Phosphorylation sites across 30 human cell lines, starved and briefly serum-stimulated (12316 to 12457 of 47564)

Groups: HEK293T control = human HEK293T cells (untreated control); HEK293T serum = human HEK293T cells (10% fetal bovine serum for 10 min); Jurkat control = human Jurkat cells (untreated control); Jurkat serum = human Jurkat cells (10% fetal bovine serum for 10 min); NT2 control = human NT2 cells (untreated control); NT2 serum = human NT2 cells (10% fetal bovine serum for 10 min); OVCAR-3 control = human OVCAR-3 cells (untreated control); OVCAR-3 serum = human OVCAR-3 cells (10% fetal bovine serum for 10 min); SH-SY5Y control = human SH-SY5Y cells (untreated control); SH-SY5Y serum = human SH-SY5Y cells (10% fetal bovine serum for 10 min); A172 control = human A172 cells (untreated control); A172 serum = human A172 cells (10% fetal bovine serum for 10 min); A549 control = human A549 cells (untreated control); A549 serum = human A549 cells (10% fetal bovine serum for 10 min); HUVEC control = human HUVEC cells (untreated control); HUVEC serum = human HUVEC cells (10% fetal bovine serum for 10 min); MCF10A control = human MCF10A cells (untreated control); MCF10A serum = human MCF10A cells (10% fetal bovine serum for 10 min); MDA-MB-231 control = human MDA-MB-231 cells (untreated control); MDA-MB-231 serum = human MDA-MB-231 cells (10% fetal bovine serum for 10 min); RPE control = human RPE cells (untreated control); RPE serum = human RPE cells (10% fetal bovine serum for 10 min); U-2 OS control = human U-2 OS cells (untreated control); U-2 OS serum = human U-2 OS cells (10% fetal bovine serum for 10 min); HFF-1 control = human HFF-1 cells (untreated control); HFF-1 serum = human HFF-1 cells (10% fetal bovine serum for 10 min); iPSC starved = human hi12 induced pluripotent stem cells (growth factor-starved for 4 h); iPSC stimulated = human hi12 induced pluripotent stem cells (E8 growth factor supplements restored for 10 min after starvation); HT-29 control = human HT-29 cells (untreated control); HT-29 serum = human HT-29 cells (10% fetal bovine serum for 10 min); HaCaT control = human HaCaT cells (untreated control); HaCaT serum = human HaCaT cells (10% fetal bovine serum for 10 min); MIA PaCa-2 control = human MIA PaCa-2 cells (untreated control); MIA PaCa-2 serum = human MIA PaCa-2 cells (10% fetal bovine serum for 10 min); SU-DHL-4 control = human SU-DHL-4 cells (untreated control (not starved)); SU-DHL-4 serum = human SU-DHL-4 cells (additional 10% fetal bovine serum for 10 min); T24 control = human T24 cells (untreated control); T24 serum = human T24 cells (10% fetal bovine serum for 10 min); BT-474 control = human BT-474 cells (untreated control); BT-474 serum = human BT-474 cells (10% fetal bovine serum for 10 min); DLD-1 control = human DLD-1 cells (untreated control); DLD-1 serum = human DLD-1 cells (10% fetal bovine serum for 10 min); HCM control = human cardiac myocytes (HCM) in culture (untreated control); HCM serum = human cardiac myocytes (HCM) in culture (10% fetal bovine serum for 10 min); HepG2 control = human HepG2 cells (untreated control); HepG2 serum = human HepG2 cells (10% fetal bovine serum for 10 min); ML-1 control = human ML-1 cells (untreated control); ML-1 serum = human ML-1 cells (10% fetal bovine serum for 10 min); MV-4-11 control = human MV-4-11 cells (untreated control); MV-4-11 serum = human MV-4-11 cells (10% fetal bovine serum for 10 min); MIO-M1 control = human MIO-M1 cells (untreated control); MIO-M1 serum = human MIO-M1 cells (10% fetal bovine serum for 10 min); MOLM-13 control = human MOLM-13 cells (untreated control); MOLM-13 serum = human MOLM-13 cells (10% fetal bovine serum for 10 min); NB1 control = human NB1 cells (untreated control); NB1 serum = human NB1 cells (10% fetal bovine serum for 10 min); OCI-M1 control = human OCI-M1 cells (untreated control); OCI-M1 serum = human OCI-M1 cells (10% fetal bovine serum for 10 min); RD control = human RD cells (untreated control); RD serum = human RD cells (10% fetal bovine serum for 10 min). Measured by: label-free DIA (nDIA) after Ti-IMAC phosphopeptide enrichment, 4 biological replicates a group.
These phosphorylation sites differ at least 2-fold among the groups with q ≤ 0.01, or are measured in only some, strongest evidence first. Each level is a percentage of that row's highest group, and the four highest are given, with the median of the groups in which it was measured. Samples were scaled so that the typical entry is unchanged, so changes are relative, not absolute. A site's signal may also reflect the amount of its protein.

gene_name	site	accession	protein	levels
MARK2	T372	Q7KZI7	Serine/threonine-protein kinase MARK2	BT-474 serum (100), BT-474 control (75), MIO-M1 control (56), ML-1 serum (48), median of 44 (15)
PPP1R13B	S710	Q96KQ4	Apoptosis-stimulating of p53 protein 1	HUVEC serum (100), OVCAR-3 control (67), OVCAR-3 serum (66), HaCaT serum (52), median of 50 (21)
CENPP	S38	Q6IPU0	Centromere protein P	MDA-MB-231 serum (100), OVCAR-3 control (75), MDA-MB-231 control (72), OVCAR-3 serum (52), median of 40 (12)
CCND3	T283	P30281	G1/S-specific cyclin-D3	Jurkat control (100), MOLM-13 serum (83), MOLM-13 control (83), RD control (74), median of 22 (33)
HNRNPAB	S242	Q99729	Heterogeneous nuclear ribonucleoprotein A/B	OVCAR-3 control (100), OVCAR-3 serum (98), iPSC starved (74), U-2 OS serum (64), median of 60 (30)
PRP4K	S20	Q13523	Serine/threonine-protein kinase PRP4 homolog	Jurkat control (100), MIA PaCa-2 control (58), SU-DHL-4 serum (37), HaCaT control (27), median of 18 (8)
SARM1	S54	Q6SZW1	NAD(+) hydrolase SARM1	NB1 control (100), NB1 serum (74), SH-SY5Y serum (24), SH-SY5Y control (23), median of 32 (8)
MPND	S214	Q8N594	MPN domain-containing protein	MOLM-13 control (100), MOLM-13 serum (94), HT-29 control (75), HT-29 serum (70), median of 56 (14)
MAPT	S673	P10636	Microtubule-associated protein tau	NB1 control (100), BT-474 control (36), NB1 serum (35), BT-474 serum (21), median of 24 (3)
CENPF	S1651	P49454	Centromere protein F	SH-SY5Y serum (100), SH-SY5Y control (81), BT-474 serum (78), NB1 serum (77), median of 52 (33)
RAB3IP	S266	Q96QF0	Rab-3A-interacting protein	T24 control (100), HT-29 serum (99), T24 serum (96), Jurkat control (87), median of 40 (30)
HDAC1	S410	Q13547	Histone deacetylase 1	SU-DHL-4 control (100), SU-DHL-4 serum (92), MV-4-11 control (44), MV-4-11 serum (39), median of 30 (16)
ARL6IP4	S55	Q66PJ3	ADP-ribosylation factor-like protein 6-interacting protein 4	SU-DHL-4 control (100), MV-4-11 serum (61), HUVEC control (55), MV-4-11 control (55), median of 60 (24)
TRMT1	T628	Q9NXH9	tRNA (guanine(26)-N(2))-dimethyltransferase	MV-4-11 control (100), MV-4-11 serum (81), RD control (79), MOLM-13 control (62), median of 20 (6)
PHF3	S1184	Q92576	PHD finger protein 3	A549 control (100), HepG2 control (91), MOLM-13 serum (89), HT-29 control (86), median of 60 (49)
KIAA1671	S1062	Q9BY89	Uncharacterized protein KIAA1671	MCF10A serum (100), MDA-MB-231 control (46), HUVEC serum (46), U-2 OS serum (42), median of 42 (12)
SRRT	S493	Q9BXP5	Serrate RNA effector molecule homolog	OCI-M1 control (100), OCI-M1 serum (88), HepG2 serum (85), HepG2 control (76), median of 60 (30)
CDKAL1	S53	Q5VV42	Threonylcarbamoyladenosine tRNA methylthiotransferase	Jurkat serum (100), OCI-M1 serum (99), OCI-M1 control (81), OVCAR-3 serum (79), median of 26 (11)
RAB11FIP1	S234	Q6WKZ4	Rab11 family-interacting protein 1	BT-474 control (100), ML-1 control (98), BT-474 serum (90), HaCaT control (84), median of 58 (34)
PKP4	S314	Q99569	Plakophilin-4	HT-29 serum (100), HT-29 control (81), HFF-1 control (75), A549 control (73), median of 60 (27)
LRRC47	S92	Q8N1G4	Leucine-rich repeat-containing protein 47	ML-1 control (100), ML-1 serum (85), MOLM-13 serum (66), HepG2 control (66), median of 60 (16)
ARHGAP39	S384	Q9C0H5	Rho GTPase-activating protein 39	A549 control (100), A549 serum (58), BT-474 control (55), NT2 control (36), median of 48 (14)
ZC3H12A	S535	Q5D1E8	Endoribonuclease ZC3H12A	HUVEC serum (100), U-2 OS serum (99), iPSC stimulated (96), A549 control (84), median of 52 (25)
HNRNPH3	T314	P31942	Heterogeneous nuclear ribonucleoprotein H3	OCI-M1 serum (100), OCI-M1 control (92), MIO-M1 control (51), MIO-M1 serum (48), median of 50 (15)
INO80B	S63	Q9C086	INO80 complex subunit B	Jurkat control (100), Jurkat serum (85), HEK293T control (73), NT2 control (73), median of 60 (37)
MINK1	S701	Q8N4C8	Misshapen-like kinase 1	MCF10A control (100), MCF10A serum (81), HaCaT serum (76), HaCaT control (53), median of 60 (13)
NUP35	S100	Q8NFH5	Nucleoporin NUP35	Jurkat control (100), OCI-M1 serum (100), OCI-M1 control (100), Jurkat serum (98), median of 46 (24)
SGO2	S1085	Q562F6	Shugoshin 2	MDA-MB-231 serum (100), MOLM-13 serum (37), MIO-M1 serum (35), MOLM-13 control (29), median of 48 (7)
DSP	S2821	P15924	Desmoplakin	OVCAR-3 control (100), HaCaT control (86), OVCAR-3 serum (64), MCF10A control (63), median of 36 (15)
SGO1	S507	Q5FBB7	Shugoshin 1	DLD-1 control (100), BT-474 control (92), iPSC stimulated (86), iPSC starved (83), median of 56 (24)
CNNM4	S728	Q6P4Q7	Metal transporter CNNM4	BT-474 control (100), OVCAR-3 control (86), BT-474 serum (83), OVCAR-3 serum (82), median of 52 (28)
SCD	Y14	O00767	Stearoyl-CoA desaturase	A549 control (100), iPSC stimulated (89), A549 serum (79), OVCAR-3 control (55), median of 30 (12)
SHANK2	S1448	Q9UPX8	SH3 and multiple ankyrin repeat domains protein 2	BT-474 serum (100), NB1 serum (83), BT-474 control (67), NB1 control (62), median of 22 (16)
KLRG2	S158	A4D1S0	Killer cell lectin-like receptor subfamily G member 2	OVCAR-3 control (100), BT-474 control (71), NT2 control (59), OVCAR-3 serum (58), median of 18 (10)
EPHA2	Y921	P29317	Ephrin type-A receptor 2	MCF10A control (100), A549 control (85), MCF10A serum (80), RPE control (49), median of 32 (13)
SEC16A	S1939	O15027	Protein transport protein Sec16A	BT-474 serum (100), HaCaT control (96), BT-474 control (93), HaCaT serum (89), median of 60 (32)
LARP4B	S568	Q92615	La-related protein 4B	MCF10A serum (100), MDA-MB-231 serum (99), DLD-1 serum (68), MV-4-11 control (65), median of 60 (22)
SLC9A1	S785	P19634	Sodium/hydrogen exchanger 1	HFF-1 control (100), HFF-1 serum (92), MCF10A control (69), HUVEC serum (66), median of 60 (17)
NR2C2	S68	P49116	Nuclear receptor subfamily 2 group C member 2	U-2 OS control (100), T24 control (99), NB1 serum (90), U-2 OS serum (90), median of 60 (43)
MED1	S1207 and/or T1215	Q15648	Mediator of RNA polymerase II transcription subunit 1	BT-474 control (100), BT-474 serum (96), NT2 control (52), iPSC starved (51), median of 60 (18)
CNOT4	S301	O95628	CCR4-NOT transcription complex subunit 4	HUVEC serum (100), HUVEC control (96), MCF10A control (83), HFF-1 control (77), median of 60 (35)
UBE3B	S419	Q7Z3V4	Ubiquitin-protein ligase E3B	MCF10A serum (100), T24 control (41), T24 serum (39), BT-474 serum (32), median of 60 (15)
HECTD4	S1107	Q9Y4D8	Probable E3 ubiquitin-protein ligase HECTD4	RPE serum (100), NB1 serum (86), OCI-M1 control (77), MDA-MB-231 serum (75), median of 44 (35)
NEO1	T1226	Q92859	Neogenin	MIO-M1 control (100), MIO-M1 serum (66), ML-1 control (61), ML-1 serum (57), median of 30 (8)
TFG	T372	Q92734	Protein TFG	OVCAR-3 control (100), OVCAR-3 serum (69), T24 control (12), HaCaT control (11), median of 34 (3)
TEX2	S732	Q8IWB9	Testis-expressed protein 2	HFF-1 control (100), HFF-1 serum (77), HCM control (58), HCM serum (56), median of 60 (20)
HYLS1	S297	Q96M11	Centriolar and ciliogenesis-associated protein HYLS1	MDA-MB-231 serum (100), MDA-MB-231 control (86), T24 serum (55), T24 control (48), median of 34 (4)
HUWE1	T2995	Q7Z6Z7	E3 ubiquitin-protein ligase HUWE1	MIO-M1 control (100), MIO-M1 serum (44), MDA-MB-231 control (17), MDA-MB-231 serum (11), median of 34 (1)
NUP93	S52	Q8N1F7	Nuclear pore complex protein Nup93	HEK293T serum (100), NT2 control (92), HEK293T control (84), OCI-M1 control (83), median of 56 (18)
GJA1	S255	P17302	Gap junction alpha-1 protein	iPSC stimulated (100), iPSC starved (88), HCM serum (76), RPE serum (42), median of 36 (6)
MACO1	S332	Q8N5G2	Macoilin	MCF10A control (100), HaCaT control (91), BT-474 serum (85), BT-474 control (76), median of 60 (32)
GART	T817	P22102	Trifunctional purine biosynthetic protein adenosine-3	DLD-1 control (100), DLD-1 serum (91), MIA PaCa-2 serum (87), MIA PaCa-2 control (76), median of 36 (3)
BNIP3L	S62	O60238	BCL2/adenovirus E1B 19 kDa protein-interacting protein 3-like	HFF-1 serum (100), HFF-1 control (100), HCM serum (96), HCM control (74), median of 24 (10)
MDH1	S241	P40925	Malate dehydrogenase, cytoplasmic	MCF10A control (100), MCF10A serum (68), ML-1 serum (34), ML-1 control (32), median of 60 (7)
RAB11A	S190	P62491	Ras-related protein Rab-11A	OVCAR-3 serum (100), NB1 serum (75), OVCAR-3 control (67), NB1 control (61), median of 60 (14)
DHX9	S1142	Q08211	ATP-dependent RNA helicase A	MOLM-13 serum (100), MOLM-13 control (91), MCF10A control (72), MCF10A serum (61), median of 32 (11)
SYDE2	S1082	Q5VT97	Rho GTPase-activating protein SYDE2	HFF-1 serum (100), BT-474 serum (79), HaCaT serum (60), U-2 OS serum (60), median of 44 (18)
NUMA1	S1800	Q14980	Nuclear mitotic apparatus protein 1	OCI-M1 control (100), OCI-M1 serum (95), SH-SY5Y control (55), SH-SY5Y serum (52), median of 56 (17)
MAST4	S248	O15021	Microtubule-associated serine/threonine-protein kinase 4	MCF10A control (100), MCF10A serum (47), HUVEC control (38), HaCaT control (35), median of 30 (7)
ATAD3B	S321	Q5T9A4	ATPase family AAA domain-containing protein 3B	HepG2 serum (100), HepG2 control (100), MIA PaCa-2 serum (67), MIA PaCa-2 control (65), median of 44 (12)
STK10	T14	O94804	Serine/threonine-protein kinase 10	MCF10A serum (100), MV-4-11 control (91), HFF-1 serum (82), MV-4-11 serum (74), median of 42 (11)
CEP170B	S969	Q9Y4F5	Centrosomal protein of 170 kDa protein B	HFF-1 control (100), MCF10A control (87), RPE control (73), HCM control (73), median of 34 (23)
METTL18	S49	O95568	Histidine protein methyltransferase 1 homolog	MDA-MB-231 serum (100), MCF10A serum (54), SU-DHL-4 serum (43), MCF10A control (35), median of 50 (9)
NUP88	T525	Q99567	Nuclear pore complex protein Nup88	HepG2 control (100), HepG2 serum (99), SU-DHL-4 control (54), MIA PaCa-2 serum (53), median of 58 (26)
SKIL	S514	P12757	Ski-like protein	NB1 control (100), HepG2 control (90), HepG2 serum (90), NB1 serum (89), median of 36 (28)
DENND1A	S891	Q8TEH3	DENN domain-containing protein 1A	BT-474 control (100), BT-474 serum (84), MDA-MB-231 control (72), HFF-1 serum (71), median of 40 (23)
LYSMD2	S21	Q8IV50	LysM and putative peptidoglycan-binding domain-containing protein 2	NT2 control (100), HEK293T control (51), NT2 serum (22), Jurkat control (9), median of 28 (3)
CIC	S1514	Q96RK0	Protein capicua homolog	RPE serum (100), MIO-M1 serum (93), ML-1 serum (71), HCM serum (71), median of 58 (24)
SMARCA2	S172	P51531	SWI/SNF-related matrix-associated actin-dependent regulator of chromatin subfamily A member 2	MV-4-11 serum (100), MV-4-11 control (82), MOLM-13 serum (38), HT-29 serum (34), median of 36 (5)
DCTN1	S320	Q14203	Dynactin subunit 1	HUVEC serum (100), HFF-1 control (97), HFF-1 serum (89), HUVEC control (68), median of 48 (16)
SUGP2	S573	Q8IX01	SURP and G-patch domain-containing protein 2	SH-SY5Y control (100), SH-SY5Y serum (97), NT2 control (87), SU-DHL-4 control (75), median of 44 (30)
DOCK1	S1756	Q14185	Dedicator of cytokinesis protein 1	HFF-1 control (100), ML-1 serum (64), ML-1 control (64), HCM control (62), median of 14 (29)
CCDC28B	S46	Q9BUN5	Coiled-coil domain-containing protein 28B	HUVEC serum (100), HUVEC control (94), ML-1 control (92), HT-29 control (85), median of 56 (27)
TRIM56	S475	Q9BRZ2	E3 ubiquitin-protein ligase TRIM56	HFF-1 serum (100), HepG2 serum (98), HepG2 control (90), HFF-1 control (84), median of 58 (42)
CCDC102A	S12	Q96A19	Coiled-coil domain-containing protein 102A	HCM serum (100), HFF-1 serum (90), HFF-1 control (87), HUVEC serum (85), median of 56 (19)
WDR62	S1388	O43379	WD repeat-containing protein 62	A172 control (100), A172 serum (63), iPSC starved (62), iPSC stimulated (55), median of 20 (25)
HMGB1	S121	P09429	High mobility group protein B1	SU-DHL-4 serum (100), SU-DHL-4 control (98), MV-4-11 serum (66), Jurkat control (60), median of 20 (4)
ABLIM1	S640	O14639	Actin-binding LIM protein 1	U-2 OS control (100), U-2 OS serum (87), HT-29 control (82), OVCAR-3 serum (77), median of 46 (14)
TRAM1	S365	Q15629	Translocating chain-associated membrane protein 1	HFF-1 control (100), T24 control (69), HFF-1 serum (64), ML-1 control (58), median of 60 (18)
DDX47	S9	Q9H0S4	Probable ATP-dependent RNA helicase DDX47	U-2 OS serum (100), Jurkat serum (64), U-2 OS control (53), MIA PaCa-2 control (37), median of 36 (10)
ZC3H3	S383	Q8IXZ2	Zinc finger CCCH domain-containing protein 3	U-2 OS serum (100), BT-474 serum (72), MIA PaCa-2 serum (59), OVCAR-3 serum (51), median of 60 (23)
FOXK2	S369	Q01167	Forkhead box protein K2	NT2 control (100), SH-SY5Y control (89), SH-SY5Y serum (68), RD control (58), median of 60 (16)
ERF	S20	P50548	ETS domain-containing transcription factor ERF	U-2 OS serum (100), MIA PaCa-2 serum (60), U-2 OS control (43), A172 serum (43), median of 18 (19)
ARHGDIA	S47	P52565	Rho GDP-dissociation inhibitor 1	HFF-1 control (100), RPE control (60), HFF-1 serum (47), NB1 control (43), median of 60 (13)
SIPA1L3	T1703	O60292	Signal-induced proliferation-associated 1-like protein 3	BT-474 control (100), BT-474 serum (95), HT-29 control (88), A549 serum (84), median of 36 (25)
NAV3	S275	Q8IVL0	Neuron navigator 3	HFF-1 control (100), HCM serum (85), HCM control (81), RD serum (81), median of 32 (18)
FAM117A	S317	Q9C073	Protein FAM117A	OCI-M1 control (100), OCI-M1 serum (90), HUVEC serum (38), HCM serum (29), median of 34 (6)
CTNNA1	S858	P35221	Catenin alpha-1	ML-1 serum (100), MIO-M1 serum (94), HCM control (93), ML-1 control (72), median of 40 (7)
MAGED1	S322	Q9Y5V3	Melanoma-associated antigen D1	MIO-M1 control (100), BT-474 serum (70), MIO-M1 serum (66), BT-474 control (56), median of 46 (22)
INPPL1	S1176	O15357	Phosphatidylinositol 3,4,5-trisphosphate 5-phosphatase 2	ML-1 serum (100), MIO-M1 serum (89), RPE serum (75), MDA-MB-231 serum (39), median of 46 (10)
RAPGEF6	S644	Q8TEU7	Rap guanine nucleotide exchange factor 6	HFF-1 serum (100), SU-DHL-4 control (100), SU-DHL-4 serum (83), ML-1 serum (58), median of 60 (17)
CHD1	S1081	O14646	Chromodomain-helicase-DNA-binding protein 1	MCF10A serum (100), HEK293T control (99), HCM control (93), MCF10A control (88), median of 46 (25)
AFF4	S491	Q9UHB7	AF4/FMR2 family member 4	MCF10A control (100), HaCaT control (80), HaCaT serum (74), ML-1 serum (72), median of 48 (45)
TRMT1L	S612	Q7Z2T5	tRNA (guanine(27)-N(2))-dimethyltransferase	MCF10A control (100), MCF10A serum (94), NT2 control (86), Jurkat serum (76), median of 56 (39)
DOT1L	S448	Q8TEK3	Histone-lysine N-methyltransferase, H3 lysine-79 specific	HepG2 serum (100), HepG2 control (98), SH-SY5Y control (82), Jurkat control (75), median of 56 (44)
GPATCH2	S146	Q9NW75	G patch domain-containing protein 2	NT2 serum (100), A172 serum (93), A172 control (91), MDA-MB-231 serum (86), median of 60 (35)
PLEKHA5	S410	Q9HAU0	Pleckstrin homology domain-containing family A member 5	NT2 control (100), NT2 serum (80), MCF10A control (76), HFF-1 control (67), median of 56 (17)
ENO1	S141	P06733	Alpha-enolase	MCF10A control (100), MCF10A serum (93), ML-1 serum (91), ML-1 control (63), median of 52 (13)
KLF16	S52	Q9BXK1	Krueppel-like factor 16	iPSC stimulated (100), iPSC starved (97), MV-4-11 serum (94), A549 control (94), median of 60 (40)
TCERG1	T591	O14776	Transcription elongation regulator 1	OCI-M1 control (100), OCI-M1 serum (93), NT2 control (20), NT2 serum (18), median of 40 (2)
RBBP8	S10	Q99708	DNA endonuclease RBBP8	MCF10A control (100), MCF10A serum (81), SU-DHL-4 control (66), OCI-M1 control (59), median of 34 (14)
INCENP	S306	Q9NQS7	Inner centromere protein	iPSC starved (100), SU-DHL-4 control (100), Jurkat control (99), OCI-M1 control (95), median of 58 (47)
FNTB	S3	P49356	Protein farnesyltransferase subunit beta	HCM control (100), MOLM-13 control (96), HCM serum (85), HepG2 serum (84), median of 34 (54)
DLAT	S100	P10515	Dihydrolipoyllysine-residue acetyltransferase component of pyruvate dehydrogenase complex, mitochondrial	NB1 control (100), MDA-MB-231 serum (86), MCF10A control (49), MCF10A serum (49), median of 48 (10)
HASPIN	S147	Q8TF76	Serine/threonine-protein kinase haspin	SU-DHL-4 control (100), SU-DHL-4 serum (87), MOLM-13 control (35), MV-4-11 serum (35), median of 58 (15)
CDC25C	S263	P30307	M-phase inducer phosphatase 3	iPSC stimulated (100), U-2 OS serum (96), DLD-1 control (81), U-2 OS control (71), median of 56 (16)
TNRC18	S611	O15417	Trinucleotide repeat-containing gene 18 protein	HFF-1 control (100), DLD-1 control (90), BT-474 control (86), HepG2 control (82), median of 58 (14)
PRKAR2A	T54	P13861	cAMP-dependent protein kinase type II-alpha regulatory subunit	NT2 control (100), NT2 serum (83), MIO-M1 serum (38), DLD-1 serum (38), median of 58 (9)
ZNF326	S162	Q5BKZ1	DBIRD complex subunit ZNF326	NT2 control (100), RD serum (96), NT2 serum (95), RD control (86), median of 60 (40)
INPPL1	Y886	O15357	Phosphatidylinositol 3,4,5-trisphosphate 5-phosphatase 2	NB1 serum (100), NT2 serum (53), NB1 control (43), HUVEC serum (39), median of 42 (20)
MAPK9	Y185	P45984	Mitogen-activated protein kinase 9	HCM control (100), HepG2 serum (80), MIO-M1 serum (75), HepG2 control (71), median of 36 (18)
ZNF202	S33	O95125	Zinc finger protein 202	iPSC stimulated (100), NT2 serum (93), iPSC starved (77), NT2 control (37), median of 36 (7)
MTMR10	S569	Q9NXD2	Myotubularin-related protein 10	OVCAR-3 serum (100), OVCAR-3 control (90), MIO-M1 serum (78), HUVEC serum (66), median of 48 (9)
GLI4	S86	P10075	Zinc finger protein GLI4	MIA PaCa-2 serum (100), MIA PaCa-2 control (83), MV-4-11 control (66), MV-4-11 serum (63), median of 48 (37)
FHOD1	S1144	Q9Y613	FH1/FH2 domain-containing protein 1	HUVEC serum (100), HUVEC control (84), HCM serum (75), HCM control (61), median of 40 (8)
USP10	Y77	Q14694	Ubiquitin carboxyl-terminal hydrolase 10	Jurkat control (100), HEK293T control (97), Jurkat serum (90), MIO-M1 serum (81), median of 58 (23)
GTF2IRD1	S448	Q9UHL9	General transcription factor II-I repeat domain-containing protein 1	BT-474 serum (100), BT-474 control (93), SH-SY5Y serum (48), A172 serum (46), median of 56 (17)
NFATC1	S903	O95644	Nuclear factor of activated T-cells, cytoplasmic 1	OCI-M1 serum (100), HUVEC serum (86), HUVEC control (85), OCI-M1 control (83), median of 36 (52)
MPZL1	Y241	O95297	Myelin protein zero-like protein 1	RPE serum (100), RPE control (94), A172 serum (76), SH-SY5Y serum (74), median of 50 (26)
CRTC2	S433	Q53ET0	CREB-regulated transcription coactivator 2	NB1 control (100), NB1 serum (70), BT-474 serum (38), MIA PaCa-2 serum (34), median of 60 (12)
DISP2	T136	A7MBM2	Protein dispatched homolog 2	ML-1 control (100), ML-1 serum (79), NB1 control (73), NB1 serum (47), median of 16 (12)
CELSR2	S2823	Q9HCU4	Cadherin EGF LAG seven-pass G-type receptor 2	OVCAR-3 control (100), ML-1 serum (90), OVCAR-3 serum (83), ML-1 control (66), median of 24 (5)
PELP1	S658	Q8IZL8	Proline-, glutamic acid- and leucine-rich protein 1	iPSC starved (100), iPSC stimulated (99), NB1 control (83), NB1 serum (70), median of 60 (25)
MACROH2A2	S251	Q9P0M6	Core histone macro-H2A.2	HEK293T control (100), SH-SY5Y control (98), BT-474 control (98), HEK293T serum (84), median of 30 (14)
CDAN1	S285	Q8IWY9	Codanin-1	SU-DHL-4 serum (100), SU-DHL-4 control (95), HepG2 serum (76), T24 serum (76), median of 28 (4)
CDC20	T70	Q12834	Cell division cycle protein 20 homolog	HaCaT control (100), NT2 control (96), NT2 serum (77), T24 control (75), median of 56 (40)
TCF7L2	S177	Q9NQB0	Transcription factor 7-like 2	DLD-1 control (100), HepG2 control (79), DLD-1 serum (75), HT-29 control (55), median of 48 (8)
ZFAND5	S128	O76080	AN1-type zinc finger protein 5	iPSC stimulated (100), iPSC starved (92), OCI-M1 serum (78), OCI-M1 control (73), median of 38 (16)
IRS1	S345	P35568	Insulin receptor substrate 1	HFF-1 control (100), MIA PaCa-2 control (34), RD control (27), MIA PaCa-2 serum (23), median of 16 (5)
APRT	S15	P07741	Adenine phosphoribosyltransferase	SU-DHL-4 control (100), HUVEC serum (87), HUVEC control (84), SU-DHL-4 serum (76), median of 58 (8)
RASAL2	T755	Q9UJF2	Ras GTPase-activating protein nGAP	HaCaT control (100), iPSC starved (86), T24 control (72), OVCAR-3 control (71), median of 36 (24)
ARHGAP32	S1203	A7KAX9	Rho GTPase-activating protein 32	DLD-1 control (100), HaCaT control (100), HaCaT serum (96), DLD-1 serum (90), median of 56 (25)
NUP98	S681	P52948	Nuclear pore complex protein Nup98-Nup96	iPSC starved (100), HEK293T control (99), iPSC stimulated (98), HEK293T serum (95), median of 56 (39)
PLEKHG3	S1115	A1L390	Pleckstrin homology domain-containing family G member 3	U-2 OS serum (100), MCF10A serum (93), U-2 OS control (75), MCF10A control (67), median of 22 (2)
RASSF6	S187	Q6ZTQ3	Ras association domain-containing protein 6	SU-DHL-4 control (100), SU-DHL-4 serum (67), MCF10A serum (33), HaCaT serum (22), median of 14 (9)
FAM117B	S457	Q6P1L5	Protein FAM117B	OVCAR-3 serum (100), OVCAR-3 control (99), Jurkat serum (66), Jurkat control (65), median of 60 (19)
TET1	S1851	Q8NFU7	Methylcytosine dioxygenase TET1	iPSC starved (100), HEK293T control (99), iPSC stimulated (96), SH-SY5Y control (96), median of 24 (5)
SLC1A4	S507	P43007	Neutral amino acid transporter A	MV-4-11 serum (100), MV-4-11 control (96), MOLM-13 control (37), MOLM-13 serum (35), median of 58 (12)
IVL	S12	P07476	Involucrin	HaCaT control (100), HaCaT serum (89), MCF10A serum (20), MCF10A control (16), median of 6 (16)
MTCL1	S1434	Q9Y4B5	Microtubule cross-linking factor 1	T24 serum (100), A549 serum (89), HCM serum (89), A549 control (54), median of 38 (10)
KIAA1217	S169	Q5T5P2	Sickle tail protein homolog	MCF10A serum (100), MCF10A control (98), HaCaT control (76), HaCaT serum (73), median of 38 (23)
KRT18	S31	P05783	Keratin, type I cytoskeletal 18	OVCAR-3 control (100), OVCAR-3 serum (86), A549 control (74), ML-1 control (44), median of 30 (19)